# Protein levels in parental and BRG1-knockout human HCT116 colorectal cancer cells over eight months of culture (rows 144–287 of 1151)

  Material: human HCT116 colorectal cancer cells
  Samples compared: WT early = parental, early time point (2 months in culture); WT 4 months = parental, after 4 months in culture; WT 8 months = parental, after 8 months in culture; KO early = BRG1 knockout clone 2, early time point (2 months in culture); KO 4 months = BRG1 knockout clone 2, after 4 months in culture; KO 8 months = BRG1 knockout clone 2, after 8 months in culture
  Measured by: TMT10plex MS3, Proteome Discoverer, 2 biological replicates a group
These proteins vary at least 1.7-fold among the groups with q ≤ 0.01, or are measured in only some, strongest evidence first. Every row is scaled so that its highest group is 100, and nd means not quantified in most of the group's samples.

  FDFT1	WT early = 89, WT 4 months = 81, WT 8 months = 100, KO early = 30, KO 4 months = 49, KO 8 months = 56
  ANK3	WT early = 100, WT 4 months = 89, WT 8 months = 85, KO early = 26, KO 4 months = 38, KO 8 months = 25
  TMX4	WT early = 34, WT 4 months = 34, WT 8 months = 28, KO early = 100, KO 4 months = 66, KO 8 months = 58
  PTS	WT early = 54, WT 4 months = 48, WT 8 months = 32, KO early = 70, KO 4 months = 84, KO 8 months = 100
  TAGLN	WT early = 25, WT 4 months = 37, WT 8 months = 44, KO early = 52, KO 4 months = 100, KO 8 months = 91
  CAPG	WT early = 100, WT 4 months = 91, WT 8 months = 98, KO early = 53, KO 4 months = 44, KO 8 months = 35
  IRS1	WT early = 62, WT 4 months = 71, WT 8 months = 100, KO early = 34, KO 4 months = 37, KO 8 months = 40
  MPP7	WT early = 87, WT 4 months = 85, WT 8 months = 100, KO early = 29, KO 4 months = 40, KO 8 months = 42
  FKBP5	WT early = 92, WT 4 months = 86, WT 8 months = 100, KO early = 35, KO 4 months = 45, KO 8 months = 51
  TSC22D1	WT early = 100, WT 4 months = 89, WT 8 months = 78, KO early = 52, KO 4 months = 39, KO 8 months = 30
  PABIR2	WT early = 33, WT 4 months = 34, WT 8 months = 33, KO early = 100, KO 4 months = 72, KO 8 months = 55
  ACBD7	WT early = 40, WT 4 months = 38, WT 8 months = 33, KO early = 78, KO 4 months = 78, KO 8 months = 100
  UAP1	WT early = 36, WT 4 months = 37, WT 8 months = 39, KO early = 86, KO 4 months = 71, KO 8 months = 100
  TM7SF2	WT early = 29, WT 4 months = 23, WT 8 months = 23, KO early = 100, KO 4 months = 44, KO 8 months = 35
  USP14	WT early = 35, WT 4 months = 36, WT 8 months = 36, KO early = 38, KO 4 months = 65, KO 8 months = 100
  ARHGAP29	WT early = 77, WT 4 months = 82, WT 8 months = 100, KO early = 34, KO 4 months = 73, KO 8 months = 77
  CYP24A1	WT early = 100, WT 4 months = 96, WT 8 months = 73, KO early = 22, KO 4 months = 28, KO 8 months = 21
  GNE	WT early = 37, WT 4 months = 36, WT 8 months = 40, KO early = 100, KO 4 months = 86, KO 8 months = 81
  LMAN1	WT early = 37, WT 4 months = 36, WT 8 months = 36, KO early = 40, KO 4 months = 63, KO 8 months = 100
  PLPP3	WT early = 21, WT 4 months = 24, WT 8 months = 16, KO early = 100, KO 4 months = 80, KO 8 months = 85
  CRYM	WT early = 25, WT 4 months = 29, WT 8 months = 35, KO early = 100, KO 4 months = 58, KO 8 months = 65
  IRX4	WT early = 56, WT 4 months = 65, WT 8 months = 100, KO early = 29, KO 4 months = 24, KO 8 months = 27
  ITPRID2	WT early = 76, WT 4 months = 82, WT 8 months = 100, KO early = 36, KO 4 months = 48, KO 8 months = 40
  ALCAM	WT early = 62, WT 4 months = 69, WT 8 months = 62, KO early = 100, KO 4 months = 42, KO 8 months = 30
  ZNF185	WT early = 41, WT 4 months = 41, WT 8 months = 36, KO early = 100, KO 4 months = 77, KO 8 months = 72
  APOBEC3B	WT early = 46, WT 4 months = 37, WT 8 months = 29, KO early = 67, KO 4 months = 64, KO 8 months = 100
  ANK2	WT early = 26, WT 4 months = 27, WT 8 months = 28, KO early = 100, KO 4 months = 75, KO 8 months = 47
  CLIC3	WT early = 34, WT 4 months = 30, WT 8 months = 26, KO early = 100, KO 4 months = 66, KO 8 months = 44
  TMT1A	WT early = 32, WT 4 months = 26, WT 8 months = 28, KO early = 100, KO 4 months = 91, KO 8 months = 66
  SSBP4	WT early = 45, WT 4 months = 83, WT 8 months = 100, KO early = 28, KO 4 months = 25, KO 8 months = 28
  DCUN1D3	WT early = 42, WT 4 months = 42, WT 8 months = 32, KO early = 100, KO 4 months = 64, KO 8 months = 52
  TMX3	WT early = 31, WT 4 months = 31, WT 8 months = 31, KO early = 45, KO 4 months = 73, KO 8 months = 100
  HMGCS1	WT early = 96, WT 4 months = 93, WT 8 months = 100, KO early = 31, KO 4 months = 49, KO 8 months = 63
  MAGED2	WT early = 47, WT 4 months = 43, WT 8 months = 37, KO early = 100, KO 4 months = 76, KO 8 months = 79
  TGOLN2	WT early = 44, WT 4 months = 40, WT 8 months = 31, KO early = 100, KO 4 months = 80, KO 8 months = 65
  SNCA	WT early = 26, WT 4 months = 27, WT 8 months = 37, KO early = 88, KO 4 months = 70, KO 8 months = 100
  FOXC1	WT early = 34, WT 4 months = 37, WT 8 months = 36, KO early = 100, KO 4 months = 76, KO 8 months = 49
  ANXA1	WT early = 96, WT 4 months = 100, WT 8 months = 99, KO early = 47, KO 4 months = 66, KO 8 months = 38
  CGN	WT early = 60, WT 4 months = 52, WT 8 months = 36, KO early = 52, KO 4 months = 74, KO 8 months = 100
  RHOBTB3	WT early = 58, WT 4 months = 47, WT 8 months = 32, KO early = 49, KO 4 months = 81, KO 8 months = 100
  SLC12A4	WT early = 40, WT 4 months = 32, WT 8 months = 31, KO early = 100, KO 4 months = 98, KO 8 months = 94
  SPATS2L	WT early = 45, WT 4 months = 41, WT 8 months = 38, KO early = 67, KO 4 months = 79, KO 8 months = 100
  OAS3	WT early = 45, WT 4 months = 41, WT 8 months = 40, KO early = 100, KO 4 months = 98, KO 8 months = 98
  MACF1	WT early = 46, WT 4 months = 46, WT 8 months = 37, KO early = 100, KO 4 months = 72, KO 8 months = 76
  P3H1	WT early = 39, WT 4 months = 39, WT 8 months = 39, KO early = 100, KO 4 months = 79, KO 8 months = 73
  MYO1E	WT early = 84, WT 4 months = 87, WT 8 months = 100, KO early = 27, KO 4 months = 47, KO 8 months = 42
  FAM83B	WT early = 89, WT 4 months = 92, WT 8 months = 100, KO early = 20, KO 4 months = 39, KO 8 months = 32
  RASSF2	WT early = 22, WT 4 months = 25, WT 8 months = 24, KO early = 100, KO 4 months = 57, KO 8 months = 49
  WLS	WT early = 39, WT 4 months = 43, WT 8 months = 52, KO early = 100, KO 4 months = 85, KO 8 months = 94
  SULT1A1	WT early = 49, WT 4 months = 42, WT 8 months = 33, KO early = 100, KO 4 months = 72, KO 8 months = 74
  EPM2AIP1	WT early = 34, WT 4 months = 31, WT 8 months = 33, KO early = 100, KO 4 months = 78, KO 8 months = 60
  PROM1	WT early = 100, WT 4 months = 100, WT 8 months = 93, KO early = 30, KO 4 months = 34, KO 8 months = 49
  PDCL3	WT early = 42, WT 4 months = 43, WT 8 months = 38, KO early = 100, KO 4 months = 71, KO 8 months = 66
  LMCD1	WT early = 32, WT 4 months = 26, WT 8 months = 31, KO early = 74, KO 4 months = 79, KO 8 months = 100
  IFI35	WT early = 39, WT 4 months = 41, WT 8 months = 59, KO early = 83, KO 4 months = 87, KO 8 months = 100
  ABCD1	WT early = 41, WT 4 months = 35, WT 8 months = 26, KO early = 100, KO 4 months = 65, KO 8 months = 46
  MAFF	WT early = 37, WT 4 months = 36, WT 8 months = 30, KO early = 63, KO 4 months = 74, KO 8 months = 100
  PRRX2	WT early = 30, WT 4 months = 34, WT 8 months = 31, KO early = 100, KO 4 months = 48, KO 8 months = 42
  CRYZL1	WT early = 44, WT 4 months = 42, WT 8 months = 41, KO early = 100, KO 4 months = 88, KO 8 months = 83
  FAM107B	WT early = 88, WT 4 months = 100, WT 8 months = 84, KO early = 39, KO 4 months = 45, KO 8 months = 41
  CPNE2	WT early = 52, WT 4 months = 47, WT 8 months = 40, KO early = 100, KO 4 months = 90, KO 8 months = 85
  FERMT2	WT early = 42, WT 4 months = 41, WT 8 months = 41, KO early = 86, KO 4 months = 84, KO 8 months = 100
  GSTT2	WT early = 46, WT 4 months = 40, WT 8 months = 33, KO early = 100, KO 4 months = 58, KO 8 months = 52
  SYNGR3	WT early = 29, WT 4 months = 28, WT 8 months = 22, KO early = 100, KO 4 months = 77, KO 8 months = 71
  MGST1	WT early = 84, WT 4 months = 83, WT 8 months = 100, KO early = 38, KO 4 months = 42, KO 8 months = 51
  SMARCA1	WT early = 46, WT 4 months = 43, WT 8 months = 41, KO early = 100, KO 4 months = 86, KO 8 months = 88
  MAPRE2	WT early = 44, WT 4 months = 42, WT 8 months = 45, KO early = 40, KO 4 months = 70, KO 8 months = 100
  TMEM263	WT early = 33, WT 4 months = 28, WT 8 months = 29, KO early = 100, KO 4 months = 69, KO 8 months = 66
  CHMP1B	WT early = 41, WT 4 months = 41, WT 8 months = 40, KO early = 69, KO 4 months = 77, KO 8 months = 100
  GNAI1	WT early = 82, WT 4 months = 82, WT 8 months = 100, KO early = 39, KO 4 months = 42, KO 8 months = 45
  ATOX1	WT early = 48, WT 4 months = 50, WT 8 months = 38, KO early = 100, KO 4 months = 79, KO 8 months = 82
  DPYSL4	WT early = 24, WT 4 months = 23, WT 8 months = 19, KO early = 100, KO 4 months = 67, KO 8 months = 66
  TRIM16	WT early = 83, WT 4 months = 91, WT 8 months = 100, KO early = 24, KO 4 months = 24, KO 8 months = 19
  CHD7	WT early = 87, WT 4 months = 95, WT 8 months = 100, KO early = 41, KO 4 months = 40, KO 8 months = 44
  AMOTL2	WT early = 46, WT 4 months = 41, WT 8 months = 37, KO early = 100, KO 4 months = 85, KO 8 months = 86
  ALDH4A1	WT early = 42, WT 4 months = 43, WT 8 months = 44, KO early = 95, KO 4 months = 94, KO 8 months = 100
  LIMD2	WT early = 36, WT 4 months = 23, WT 8 months = 28, KO early = 100, KO 4 months = 55, KO 8 months = 53
  PRAF2	WT early = 56, WT 4 months = 49, WT 8 months = 37, KO early = 100, KO 4 months = 78, KO 8 months = 70
  TRIOBP	WT early = 100, WT 4 months = 97, WT 8 months = 81, KO early = 66, KO 4 months = 60, KO 8 months = 40
  MSI1	WT early = 42, WT 4 months = 46, WT 8 months = 48, KO early = 97, KO 4 months = 85, KO 8 months = 100
  ALDH5A1	WT early = 42, WT 4 months = 43, WT 8 months = 37, KO early = 100, KO 4 months = 68, KO 8 months = 65
  KATNAL1	WT early = 39, WT 4 months = 38, WT 8 months = 41, KO early = 70, KO 4 months = 74, KO 8 months = 100
  PTTG1IP	WT early = 38, WT 4 months = 34, WT 8 months = 31, KO early = 73, KO 4 months = 100, KO 8 months = 82
  PTPN1	WT early = 44, WT 4 months = 43, WT 8 months = 41, KO early = 69, KO 4 months = 80, KO 8 months = 100
  NT5C2	WT early = 51, WT 4 months = 45, WT 8 months = 41, KO early = 82, KO 4 months = 78, KO 8 months = 100
  TGFB1I1	WT early = 28, WT 4 months = 28, WT 8 months = 24, KO early = 100, KO 4 months = 87, KO 8 months = 72
  SCARB1	WT early = 99, WT 4 months = 92, WT 8 months = 100, KO early = 41, KO 4 months = 57, KO 8 months = 67
  ITPKA	WT early = 40, WT 4 months = 42, WT 8 months = 33, KO early = 100, KO 4 months = 90, KO 8 months = 76
  NECTIN3	WT early = 39, WT 4 months = 56, WT 8 months = 58, KO early = 100, KO 4 months = 69, KO 8 months = 48
  WNK2	WT early = 47, WT 4 months = 76, WT 8 months = 100, KO early = 32, KO 4 months = 35, KO 8 months = 37
  LGALS1	WT early = 59, WT 4 months = 51, WT 8 months = 41, KO early = 100, KO 4 months = 97, KO 8 months = 75
  ELOA	WT early = 61, WT 4 months = 80, WT 8 months = 100, KO early = 40, KO 4 months = 43, KO 8 months = 44
  CDC25B	WT early = 83, WT 4 months = 87, WT 8 months = 100, KO early = 28, KO 4 months = 37, KO 8 months = 40
  ANXA6	WT early = 42, WT 4 months = 42, WT 8 months = 43, KO early = 100, KO 4 months = 80, KO 8 months = 88
  MAOB	WT early = 82, WT 4 months = 80, WT 8 months = 100, KO early = 67, KO 4 months = 49, KO 8 months = 36
  SLC2A1	WT early = 42, WT 4 months = 57, WT 8 months = 44, KO early = 98, KO 4 months = 100, KO 8 months = 65
  PHLDA1	WT early = 95, WT 4 months = 100, WT 8 months = 82, KO early = 41, KO 4 months = 52, KO 8 months = 62
  RBP1	WT early = 100, WT 4 months = 91, WT 8 months = 86, KO early = 96, KO 4 months = 52, KO 8 months = 37
  RBM38	WT early = 39, WT 4 months = 41, WT 8 months = 39, KO early = 100, KO 4 months = 77, KO 8 months = 100
  HMGN5	WT early = 90, WT 4 months = 100, WT 8 months = 64, KO early = 66, KO 4 months = 55, KO 8 months = 36
  TNFRSF10A	WT early = 86, WT 4 months = 100, WT 8 months = 82, KO early = 38, KO 4 months = 55, KO 8 months = 57
  PRMT2	WT early = 37, WT 4 months = 33, WT 8 months = 34, KO early = 100, KO 4 months = 72, KO 8 months = 60
  PSTPIP2	WT early = 41, WT 4 months = 44, WT 8 months = 52, KO early = 45, KO 4 months = 68, KO 8 months = 100
  EHD2	WT early = 66, WT 4 months = 53, WT 8 months = 45, KO early = 41, KO 4 months = 79, KO 8 months = 100
  MYC	WT early = 91, WT 4 months = 91, WT 8 months = 100, KO early = 31, KO 4 months = 37, KO 8 months = 46
  ISYNA1	WT early = 39, WT 4 months = 38, WT 8 months = 41, KO early = 100, KO 4 months = 78, KO 8 months = 71
  SPOUT1	WT early = 94, WT 4 months = 99, WT 8 months = 100, KO early = 44, KO 4 months = 44, KO 8 months = 46
  SAMD9	WT early = 43, WT 4 months = 43, WT 8 months = 52, KO early = 100, KO 4 months = 96, KO 8 months = 96
  SAFB2	WT early = 32, WT 4 months = 34, WT 8 months = 35, KO early = 99, KO 4 months = 96, KO 8 months = 100
  SYNE4	WT early = 88, WT 4 months = 87, WT 8 months = 100, KO early = 36, KO 4 months = 51, KO 8 months = 53
  PDE5A	WT early = 33, WT 4 months = 37, WT 8 months = 36, KO early = 100, KO 4 months = 83, KO 8 months = 61
  PPP1R18	WT early = 50, WT 4 months = 50, WT 8 months = 41, KO early = 100, KO 4 months = 69, KO 8 months = 57
  ETHE1	WT early = 43, WT 4 months = 42, WT 8 months = 42, KO early = 100, KO 4 months = 81, KO 8 months = 69
  LOXL2	WT early = 29, WT 4 months = 28, WT 8 months = 30, KO early = 100, KO 4 months = 61, KO 8 months = 69
  ERI1	WT early = 81, WT 4 months = 83, WT 8 months = 100, KO early = 42, KO 4 months = 51, KO 8 months = 57
  AHR	WT early = 59, WT 4 months = 63, WT 8 months = 57, KO early = 92, KO 4 months = 100, KO 8 months = 31
  TMEM65	WT early = 48, WT 4 months = 49, WT 8 months = 41, KO early = 100, KO 4 months = 91, KO 8 months = 89
  HK2	WT early = 93, WT 4 months = 100, WT 8 months = 100, KO early = 42, KO 4 months = 48, KO 8 months = 60
  ANXA5	WT early = 45, WT 4 months = 44, WT 8 months = 43, KO early = 100, KO 4 months = 79, KO 8 months = 74
  JPH1	WT early = 87, WT 4 months = 94, WT 8 months = 100, KO early = 43, KO 4 months = 50, KO 8 months = 59
  DNAJB2	WT early = 43, WT 4 months = 37, WT 8 months = 32, KO early = 66, KO 4 months = 77, KO 8 months = 100
  SYT1	WT early = 100, WT 4 months = 98, WT 8 months = 75, KO early = 96, KO 4 months = 86, KO 8 months = 41
  INPPL1	WT early = 50, WT 4 months = 46, WT 8 months = 43, KO early = 100, KO 4 months = 80, KO 8 months = 77
  LAMB3	WT early = 100, WT 4 months = 97, WT 8 months = 82, KO early = 35, KO 4 months = 56, KO 8 months = 53
  TUBB4A	WT early = 43, WT 4 months = 42, WT 8 months = 54, KO early = 100, KO 4 months = 69, KO 8 months = 67
  MMP14	WT early = 32, WT 4 months = 28, WT 8 months = 31, KO early = 100, KO 4 months = 72, KO 8 months = 61
  PML	WT early = 45, WT 4 months = 43, WT 8 months = 46, KO early = 100, KO 4 months = 78, KO 8 months = 70
  PRKCA	WT early = 49, WT 4 months = 49, WT 8 months = 44, KO early = 97, KO 4 months = 69, KO 8 months = 100
  PDLIM5	WT early = 49, WT 4 months = 45, WT 8 months = 59, KO early = 86, KO 4 months = 100, KO 8 months = 44
  HOMER3	WT early = 61, WT 4 months = 53, WT 8 months = 40, KO early = 100, KO 4 months = 85, KO 8 months = 73
  CUTC	WT early = 95, WT 4 months = 88, WT 8 months = 100, KO early = 54, KO 4 months = 41, KO 8 months = 48
  IBTK	WT early = 84, WT 4 months = 90, WT 8 months = 100, KO early = 44, KO 4 months = 48, KO 8 months = 52
  CHD8	WT early = 59, WT 4 months = 74, WT 8 months = 100, KO early = 48, KO 4 months = 41, KO 8 months = 44
  HERC5	WT early = 45, WT 4 months = 44, WT 8 months = 45, KO early = 78, KO 4 months = 83, KO 8 months = 100
  ARHGEF40	WT early = 28, WT 4 months = 28, WT 8 months = 31, KO early = 100, KO 4 months = 67, KO 8 months = 57
  GRHL2	WT early = 96, WT 4 months = 90, WT 8 months = 100, KO early = 15, KO 4 months = 33, KO 8 months = 27
  NCEH1	WT early = 49, WT 4 months = 50, WT 8 months = 45, KO early = 97, KO 4 months = 100, KO 8 months = 84
  AP1S3	WT early = 100, WT 4 months = 96, WT 8 months = 80, KO early = 43, KO 4 months = 54, KO 8 months = 51
  CTSD	WT early = 59, WT 4 months = 54, WT 8 months = 45, KO early = 100, KO 4 months = 99, KO 8 months = 99
  IVNS1ABP	WT early = 73, WT 4 months = 87, WT 8 months = 100, KO early = 43, KO 4 months = 38, KO 8 months = 42
  L3MBTL3	WT early = 90, WT 4 months = 85, WT 8 months = 100, KO early = 47, KO 4 months = 59, KO 8 months = 45
  NR2F2	WT early = 43, WT 4 months = 47, WT 8 months = 58, KO early = 90, KO 4 months = 86, KO 8 months = 100
  CRTAP	WT early = 48, WT 4 months = 48, WT 8 months = 45, KO early = 100, KO 4 months = 84, KO 8 months = 82
  FECH	WT early = 46, WT 4 months = 44, WT 8 months = 46, KO early = 63, KO 4 months = 76, KO 8 months = 100